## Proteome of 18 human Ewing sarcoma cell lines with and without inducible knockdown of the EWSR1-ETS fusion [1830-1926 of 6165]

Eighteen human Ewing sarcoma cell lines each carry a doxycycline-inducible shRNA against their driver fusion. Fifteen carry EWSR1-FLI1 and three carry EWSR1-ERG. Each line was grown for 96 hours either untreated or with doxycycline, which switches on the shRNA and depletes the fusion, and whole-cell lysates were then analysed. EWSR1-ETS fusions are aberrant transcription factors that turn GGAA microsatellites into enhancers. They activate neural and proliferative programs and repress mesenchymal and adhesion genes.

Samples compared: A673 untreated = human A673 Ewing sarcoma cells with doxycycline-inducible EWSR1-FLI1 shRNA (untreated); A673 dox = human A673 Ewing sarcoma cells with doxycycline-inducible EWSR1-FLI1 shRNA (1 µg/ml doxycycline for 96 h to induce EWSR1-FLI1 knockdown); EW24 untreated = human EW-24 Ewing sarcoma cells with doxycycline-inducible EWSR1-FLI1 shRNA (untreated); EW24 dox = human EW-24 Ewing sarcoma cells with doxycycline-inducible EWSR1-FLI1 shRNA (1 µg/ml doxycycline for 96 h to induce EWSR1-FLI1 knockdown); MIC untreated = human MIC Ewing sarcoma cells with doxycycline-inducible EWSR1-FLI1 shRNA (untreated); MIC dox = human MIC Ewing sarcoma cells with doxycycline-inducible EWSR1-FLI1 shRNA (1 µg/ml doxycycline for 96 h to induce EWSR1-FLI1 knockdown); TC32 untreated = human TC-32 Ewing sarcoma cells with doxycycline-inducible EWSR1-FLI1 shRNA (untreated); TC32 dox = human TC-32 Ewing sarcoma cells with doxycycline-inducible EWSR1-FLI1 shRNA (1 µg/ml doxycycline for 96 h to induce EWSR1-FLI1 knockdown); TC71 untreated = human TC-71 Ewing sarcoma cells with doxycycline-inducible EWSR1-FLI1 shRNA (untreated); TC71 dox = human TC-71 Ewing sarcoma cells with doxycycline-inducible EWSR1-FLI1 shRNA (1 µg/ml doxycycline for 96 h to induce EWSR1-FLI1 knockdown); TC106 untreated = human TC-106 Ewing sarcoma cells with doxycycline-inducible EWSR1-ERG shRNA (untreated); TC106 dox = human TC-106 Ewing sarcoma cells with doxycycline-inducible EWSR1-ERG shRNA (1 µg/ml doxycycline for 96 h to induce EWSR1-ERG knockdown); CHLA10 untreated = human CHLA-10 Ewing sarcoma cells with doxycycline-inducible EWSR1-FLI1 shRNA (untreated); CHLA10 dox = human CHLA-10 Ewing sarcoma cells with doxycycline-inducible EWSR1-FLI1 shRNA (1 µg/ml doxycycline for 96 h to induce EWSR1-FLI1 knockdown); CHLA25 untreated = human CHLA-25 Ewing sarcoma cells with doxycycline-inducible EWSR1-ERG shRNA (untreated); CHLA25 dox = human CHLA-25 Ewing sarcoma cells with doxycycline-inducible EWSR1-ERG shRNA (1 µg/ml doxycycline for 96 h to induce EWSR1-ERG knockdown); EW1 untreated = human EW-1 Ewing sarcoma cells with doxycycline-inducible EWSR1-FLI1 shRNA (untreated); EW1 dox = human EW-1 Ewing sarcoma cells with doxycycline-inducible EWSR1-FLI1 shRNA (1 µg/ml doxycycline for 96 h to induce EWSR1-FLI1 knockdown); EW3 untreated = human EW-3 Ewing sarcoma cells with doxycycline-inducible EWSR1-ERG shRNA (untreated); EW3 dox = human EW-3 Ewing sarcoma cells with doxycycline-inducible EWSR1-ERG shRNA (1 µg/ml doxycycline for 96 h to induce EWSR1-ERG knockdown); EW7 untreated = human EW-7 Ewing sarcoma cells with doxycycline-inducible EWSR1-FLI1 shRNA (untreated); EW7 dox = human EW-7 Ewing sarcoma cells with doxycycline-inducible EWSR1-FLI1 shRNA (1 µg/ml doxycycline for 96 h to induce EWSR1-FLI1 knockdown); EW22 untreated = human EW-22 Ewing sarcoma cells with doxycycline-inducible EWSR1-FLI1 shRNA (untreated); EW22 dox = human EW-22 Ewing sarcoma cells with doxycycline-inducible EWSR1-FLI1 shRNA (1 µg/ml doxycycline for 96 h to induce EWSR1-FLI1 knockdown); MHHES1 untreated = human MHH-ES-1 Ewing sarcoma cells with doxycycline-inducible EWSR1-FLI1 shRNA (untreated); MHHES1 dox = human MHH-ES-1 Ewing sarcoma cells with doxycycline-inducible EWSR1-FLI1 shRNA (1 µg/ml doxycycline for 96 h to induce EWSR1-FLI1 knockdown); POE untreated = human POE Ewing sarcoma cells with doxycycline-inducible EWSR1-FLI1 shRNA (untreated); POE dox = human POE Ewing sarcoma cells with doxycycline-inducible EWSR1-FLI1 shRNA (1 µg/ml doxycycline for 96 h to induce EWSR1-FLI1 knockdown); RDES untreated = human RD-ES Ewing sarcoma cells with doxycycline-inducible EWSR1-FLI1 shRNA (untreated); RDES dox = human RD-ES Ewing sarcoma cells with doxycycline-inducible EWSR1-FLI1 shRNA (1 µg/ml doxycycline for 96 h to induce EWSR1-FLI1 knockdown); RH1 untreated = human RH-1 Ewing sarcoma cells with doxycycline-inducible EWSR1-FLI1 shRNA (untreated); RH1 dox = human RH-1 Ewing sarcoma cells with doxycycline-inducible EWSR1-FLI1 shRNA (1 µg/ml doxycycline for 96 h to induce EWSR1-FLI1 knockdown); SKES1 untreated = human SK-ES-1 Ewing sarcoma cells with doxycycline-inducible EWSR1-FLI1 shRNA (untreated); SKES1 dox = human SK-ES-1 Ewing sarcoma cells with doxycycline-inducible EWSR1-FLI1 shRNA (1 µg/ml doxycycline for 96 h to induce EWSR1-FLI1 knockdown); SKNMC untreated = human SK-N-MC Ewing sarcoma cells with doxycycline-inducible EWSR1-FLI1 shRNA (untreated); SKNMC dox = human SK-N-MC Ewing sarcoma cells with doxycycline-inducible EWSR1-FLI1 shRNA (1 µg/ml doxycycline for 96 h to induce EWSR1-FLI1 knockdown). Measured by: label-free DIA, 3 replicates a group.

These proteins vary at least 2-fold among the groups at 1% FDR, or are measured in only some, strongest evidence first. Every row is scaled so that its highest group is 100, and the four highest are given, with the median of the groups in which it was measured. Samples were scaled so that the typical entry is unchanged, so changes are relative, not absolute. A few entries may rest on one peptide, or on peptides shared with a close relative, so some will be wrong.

* PPP2CB Serine/threonine-protein phosphatase 2A catalytic subunit beta isoform | CHLA10 dox (100), CHLA10 untreated (98), EW24 dox (81), A673 dox (78), median of 36 (48)
* RRP15 RRP15-like protein | TC71 untreated (100), CHLA10 untreated (98), EW24 untreated (95), MHHES1 untreated (94), median of 34 (59)
* TRIM71 E3 ubiquitin-protein ligase TRIM71 | EW1 dox (100), TC71 untreated (97), EW1 untreated (97), EW22 untreated (83), median of 36 (34)
* YIF1B Protein YIF1B | RH1 dox (100), RH1 untreated (87), RDES dox (61), MHHES1 dox (49), median of 36 (31)
* CRKL Crk-like protein | CHLA10 dox (100), CHLA10 untreated (98), MIC untreated (83), MIC dox (83), median of 36 (46)
* GRK5 G protein-coupled receptor kinase 5 | CHLA25 untreated (100), CHLA25 dox (99), EW7 untreated (97), CHLA10 untreated (86), median of 30 (45)
* SHOC2 Leucine-rich repeat protein SHOC-2 | CHLA25 untreated (100), TC32 dox (100), EW3 dox (99), EW22 dox (88), median of 36 (42)
* GYS1 Glycogen [starch] synthase, muscle | A673 dox (100), MIC untreated (100), MIC dox (93), A673 untreated (91), median of 34 (59)
* S100A9 Protein S100-A9 | RH1 dox (100), RH1 untreated (99), EW3 untreated (96), CHLA10 untreated (90), median of 16 (10)
* PDXK Pyridoxal kinase | EW7 untreated (100), EW7 dox (94), MIC dox (82), MIC untreated (76), median of 36 (54)
* RWDD4 RWD domain-containing protein 4 | POE untreated (100), RDES untreated (93), EW1 untreated (92), EW3 untreated (92), median of 36 (56)
* MAP4K2 Mitogen-activated protein kinase kinase kinase kinase 2 | EW24 dox (100), TC106 dox (95), EW3 dox (76), EW24 untreated (71), median of 18 (37)
* MX2 Interferon-induced GTP-binding protein Mx2 | TC32 dox (100), RDES dox (70), A673 dox (50), RDES untreated (32), median of 28 (12)
* WARS1 Tryptophan--tRNA ligase, cytoplasmic | MHHES1 dox (100), TC106 dox (86), A673 dox (82), RDES dox (75), median of 36 (37)
* PSPH Phosphoserine phosphatase | SKNMC untreated (100), TC106 dox (73), MHHES1 untreated (69), POE untreated (63), median of 36 (37)
* EI24 Etoposide-induced protein 2.4 homolog | MHHES1 dox (100), EW22 dox (97), A673 untreated (88), MHHES1 untreated (81), median of 30 (30)
* VPS52 Vacuolar protein sorting-associated protein 52 homolog | RDES dox (100), RDES untreated (90), MHHES1 dox (86), MHHES1 untreated (86), median of 36 (35)
* SDHC Succinate dehydrogenase cytochrome b560 subunit, mitochondrial | EW1 dox (100), EW1 untreated (75), RH1 dox (62), EW24 untreated (60), median of 28 (34)
* PELP1 Proline-, glutamic acid- and leucine-rich protein 1 | EW3 dox (100), EW3 untreated (84), EW22 dox (80), EW1 untreated (78), median of 36 (51)
* OCRL Inositol polyphosphate 5-phosphatase OCRL | CHLA10 untreated (100), CHLA10 dox (95), EW22 untreated (92), EW22 dox (82), median of 32 (32)
* ATPAF1 ATP synthase mitochondrial F1 complex assembly factor 1 | CHLA25 dox (100), CHLA25 untreated (95), EW1 dox (78), EW1 untreated (52), median of 36 (29)
* HMBS Porphobilinogen deaminase | SKNMC untreated (100), EW3 dox (97), EW3 untreated (95), CHLA25 dox (93), median of 36 (44)
* VPS51 Vacuolar protein sorting-associated protein 51 homolog | SKNMC untreated (100), SKNMC dox (93), POE untreated (92), RH1 untreated (84), median of 36 (54)
* LYPLA2 Acyl-protein thioesterase 2 | EW22 dox (100), EW3 dox (85), SKES1 dox (78), EW22 untreated (77), median of 36 (38)
* NCAPH Condensin complex subunit 2 | RH1 untreated (100), RH1 dox (89), MIC dox (64), TC106 untreated (61), median of 36 (32)
* UNG Uracil-DNA glycosylase | TC71 untreated (100), EW1 untreated (85), TC71 dox (76), POE untreated (76), median of 30 (51)
* PSMF1 Proteasome inhibitor PI31 subunit | MIC dox (100), MIC untreated (99), EW22 dox (89), EW22 untreated (86), median of 36 (58)
* RING1 E3 ubiquitin-protein ligase RING1 | MIC dox (100), MIC untreated (96), EW3 untreated (95), SKNMC dox (92), median of 32 (71)
* TBL3 Transducin beta-like protein 3 | MIC untreated (100), EW1 untreated (97), MIC dox (88), MHHES1 untreated (80), median of 36 (52)
* MPEG1 Macrophage-expressed gene 1 protein | CHLA25 untreated (100), A673 dox (92), TC106 untreated (81), RDES dox (75), median of 36 (42)
* PGRMC1 Membrane-associated progesterone receptor component 1 | EW22 dox (100), EW22 untreated (99), RDES dox (82), EW24 dox (71), median of 36 (38)
* PALM Paralemmin-1 | CHLA10 dox (100), EW22 dox (82), EW7 dox (82), EW3 dox (69), median of 26 (32)
* APC Adenomatous polyposis coli protein | TC106 untreated (100), TC106 dox (93), A673 untreated (30), CHLA25 untreated (30), median of 14 (17)
* RAB3IL1 Guanine nucleotide exchange factor for Rab-3A | POE untreated (100), POE dox (35), TC106 untreated (29), EW7 untreated (29), median of 16 (13)
* UTRN Utrophin | MHHES1 untreated (100), POE untreated (100), POE dox (94), RDES untreated (93), median of 36 (70)
* MRPL51 Large ribosomal subunit protein mL51 | RH1 dox (100), TC71 untreated (64), RH1 untreated (63), TC71 dox (61), median of 36 (30)
* PKN1 Serine/threonine-protein kinase N1 | CHLA10 dox (100), CHLA10 untreated (98), RH1 untreated (77), POE untreated (74), median of 34 (52)
* TPT1 Translationally-controlled tumor protein | TC106 untreated (100), CHLA25 untreated (88), TC106 dox (71), TC71 dox (50), median of 36 (25)
* VPS37A Vacuolar protein sorting-associated protein 37A | A673 dox (100), TC32 untreated (79), MIC untreated (77), TC32 dox (75), median of 26 (39)
* EHD2 EH domain-containing protein 2 | A673 dox (100), A673 untreated (27), RDES untreated (21), RDES dox (19), median of 8 (7)
* TMEM128 Transmembrane protein 128 | RH1 dox (100), RH1 untreated (94), CHLA25 untreated (86), CHLA25 dox (86), median of 36 (37)
* CAMK1 Calcium/calmodulin-dependent protein kinase type 1 | MIC dox (100), MIC untreated (99), EW7 untreated (53), EW7 dox (49), median of 16 (39)
* ALX4 Homeobox protein aristaless-like 4 | CHLA25 dox (100), CHLA25 untreated (85), MIC untreated (71), A673 untreated (65), median of 14 (52)
* CCDC12 Coiled-coil domain-containing protein 12 | MIC dox (100), MIC untreated (96), EW24 dox (89), EW24 untreated (85), median of 34 (56)
* ACAD9 Complex I assembly factor ACAD9, mitochondrial | SKNMC dox (100), SKNMC untreated (88), RH1 dox (86), RH1 untreated (79), median of 36 (43)
* ARHGEF1 Rho guanine nucleotide exchange factor 1 | SKNMC untreated (100), TC32 untreated (83), CHLA10 untreated (76), CHLA25 untreated (74), median of 36 (38)
* MVK Mevalonate kinase | RDES dox (100), EW24 untreated (97), MHHES1 dox (92), MHHES1 untreated (86), median of 30 (47)
* PSIP1 PC4 and SFRS1-interacting protein | MIC dox (100), MIC untreated (98), CHLA10 dox (54), EW3 untreated (50), median of 36 (31)
* UNK RING finger protein unkempt homolog | EW7 dox (100), EW7 untreated (79), SKNMC dox (50), POE dox (44), median of 14 (27)
* CYTH1 Cytohesin-1 | MIC untreated (100), MIC dox (90), EW7 untreated (36), TC106 untreated (29), median of 12 (24)
* TP53BP1 TP53-binding protein 1 | POE dox (100), POE untreated (63), MHHES1 dox (62), EW22 dox (61), median of 36 (31)
* VPS37B Vacuolar protein sorting-associated protein 37B | POE dox (100), POE untreated (80), EW3 dox (55), RDES dox (52), median of 34 (35)
* MAN2B1 Lysosomal alpha-mannosidase | A673 dox (100), CHLA10 dox (99), EW3 dox (95), CHLA10 untreated (86), median of 34 (43)
* TMEM43 Transmembrane protein 43 | RDES dox (100), A673 dox (85), RDES untreated (69), EW1 dox (60), median of 34 (32)
* CHAMP1 Chromosome alignment-maintaining phosphoprotein 1 | CHLA10 dox (100), EW22 dox (90), CHLA10 untreated (84), TC32 dox (81), median of 34 (44)
* AKR1A1 Aldo-keto reductase family 1 member A1 | EW22 dox (100), CHLA25 dox (86), EW22 untreated (83), CHLA25 untreated (68), median of 36 (38)
* CPOX Oxygen-dependent coproporphyrinogen-III oxidase, mitochondrial | EW1 dox (100), EW1 untreated (99), MIC untreated (65), RDES untreated (63), median of 36 (31)
* POP1 Ribonucleases P/MRP protein subunit POP1 | EW1 untreated (100), EW7 untreated (91), SKES1 untreated (82), SKES1 dox (70), median of 36 (43)
* DYNLT3 Dynein light chain Tctex-type 3 | A673 untreated (100), A673 dox (71), RDES dox (59), CHLA10 untreated (47), median of 36 (29)
* KIFBP KIF-binding protein | EW7 untreated (100), RDES dox (99), A673 untreated (85), EW7 dox (81), median of 34 (45)
* ATG9A Autophagy-related protein 9A | RDES dox (100), EW24 dox (91), TC106 dox (81), EW24 untreated (81), median of 36 (40)
* BUD13 BUD13 homolog | MHHES1 untreated (100), SKNMC untreated (93), MHHES1 dox (93), SKNMC dox (89), median of 32 (31)
* CHEK2 Serine/threonine-protein kinase Chk2 | CHLA25 untreated (100), MIC untreated (96), CHLA25 dox (93), MIC dox (92), median of 28 (51)
* ARHGAP25 Rho GTPase-activating protein 25 | EW1 untreated (100), EW1 dox (97), POE untreated (77), POE dox (66), median of 34 (27)
* TMEM214 Transmembrane protein 214 | POE untreated (100), A673 dox (95), POE dox (86), EW1 untreated (82), median of 36 (34)
* RBM27 RNA-binding protein 27 | A673 dox (100), MIC dox (85), EW7 untreated (83), MIC untreated (81), median of 36 (48)
* WRN Bifunctional 3'-5' exonuclease/ATP-dependent helicase WRN | EW24 untreated (100), EW24 dox (97), EW1 dox (93), MIC dox (84), median of 36 (37)
* ARB2A Cotranscriptional regulator ARB2A | POE dox (100), EW3 untreated (93), EW3 dox (89), TC32 dox (82), median of 10 (73)
* GBA1 Lysosomal acid glucosylceramidase | EW7 dox (100), EW3 dox (90), EW22 dox (74), CHLA10 dox (74), median of 36 (29)
* ZC3HAV1 Zinc finger CCCH-type antiviral protein 1 | MHHES1 dox (100), TC71 untreated (66), MHHES1 untreated (59), TC32 untreated (55), median of 26 (27)
* TOP3A DNA topoisomerase 3-alpha | SKNMC dox (100), SKES1 untreated (86), SKNMC untreated (75), SKES1 dox (69), median of 26 (27)
* ARHGAP1 Rho GTPase-activating protein 1 | A673 dox (100), RDES dox (94), RDES untreated (83), A673 untreated (72), median of 36 (36)
* ENY2 Transcription and mRNA export factor ENY2 | CHLA10 untreated (100), CHLA10 dox (93), TC71 dox (80), EW24 dox (71), median of 36 (47)
* MRPL39 Large ribosomal subunit protein mL39 | MHHES1 untreated (100), TC71 dox (77), TC71 untreated (74), EW7 untreated (72), median of 36 (27)
* NAPA Alpha-soluble NSF attachment protein | CHLA25 dox (100), TC106 dox (84), EW3 dox (78), CHLA25 untreated (75), median of 36 (58)
* GOLPH3 Golgi phosphoprotein 3 | EW24 dox (100), EW24 untreated (93), SKNMC untreated (74), SKNMC dox (68), median of 36 (32)
* OVCA2 Esterase OVCA2 | TC32 untreated (100), TC32 dox (88), EW1 dox (70), EW1 untreated (67), median of 30 (31)
* ASF1B Histone chaperone ASF1B | SKNMC dox (100), MIC dox (94), SKNMC untreated (92), CHLA10 untreated (86), median of 30 (58)
* MVB12A Multivesicular body subunit 12A | POE untreated (100), EW3 dox (84), POE dox (82), A673 dox (73), median of 30 (35)
* ECHS1 Enoyl-CoA hydratase, mitochondrial | EW7 dox (100), EW7 untreated (71), MHHES1 dox (69), SKES1 dox (68), median of 36 (39)
* PDCL3 Phosducin-like protein 3 | RH1 untreated (100), RH1 dox (99), POE dox (57), RDES dox (54), median of 36 (34)
* ALKBH2 DNA oxidative demethylase ALKBH2 | TC71 untreated (100), POE untreated (52), POE dox (40), TC71 dox (35), median of 10 (17)
* TOP2A DNA topoisomerase 2-alpha | RH1 untreated (100), RH1 dox (64), MIC untreated (61), MIC dox (54), median of 36 (19)
* CDK1 Cyclin-dependent kinase 1 | EW7 untreated (100), RDES untreated (82), EW7 dox (81), TC106 untreated (79), median of 36 (56)
* POLR1B DNA-directed RNA polymerase I subunit RPA2 | TC71 untreated (100), RH1 untreated (89), RH1 dox (89), TC71 dox (67), median of 36 (28)
* TMUB1 Transmembrane and ubiquitin-like domain-containing protein 1 | CHLA25 dox (100), CHLA25 untreated (88), CHLA10 untreated (64), EW22 dox (59), median of 28 (41)
* GGPS1 Geranylgeranyl pyrophosphate synthase | EW22 untreated (100), EW22 dox (98), MHHES1 dox (90), SKES1 dox (73), median of 34 (32)
* GRPEL1 GrpE protein homolog 1, mitochondrial | EW7 untreated (100), RDES dox (88), EW7 dox (78), TC106 dox (77), median of 36 (49)
* RLF Zinc finger protein Rlf | CHLA10 dox (100), A673 untreated (84), A673 dox (81), CHLA10 untreated (74), median of 24 (40)
* FAM234A Protein FAM234A | EW22 dox (100), CHLA25 untreated (83), EW22 untreated (75), CHLA25 dox (59), median of 14 (27)
* PSMD9 26S proteasome non-ATPase regulatory subunit 9 | POE dox (100), EW3 dox (93), SKNMC untreated (88), EW3 untreated (86), median of 36 (51)
* CORO1C Coronin-1C | RDES dox (100), RDES untreated (69), MHHES1 dox (61), EW24 dox (59), median of 36 (34)
* RAP1B Ras-related protein Rap-1b | EW7 dox (100), MHHES1 dox (93), EW7 untreated (77), MHHES1 untreated (76), median of 36 (41)
* ENAH Protein enabled homolog | MHHES1 dox (100), TC32 dox (100), A673 dox (91), EW24 dox (86), median of 36 (46)
* STT3B Dolichyl-diphosphooligosaccharide--protein glycosyltransferase subunit STT3B | TC71 dox (100), TC106 untreated (93), EW3 untreated (90), CHLA25 untreated (87), median of 36 (43)
* SAP25 Histone deacetylase complex subunit SAP25 | A673 dox (100), RDES dox (83), TC32 dox (60), EW7 dox (58), median of 22 (20)
* NDUFAB1 Acyl carrier protein, mitochondrial | TC106 dox (100), TC106 untreated (72), CHLA25 untreated (53), EW7 dox (49), median of 36 (17)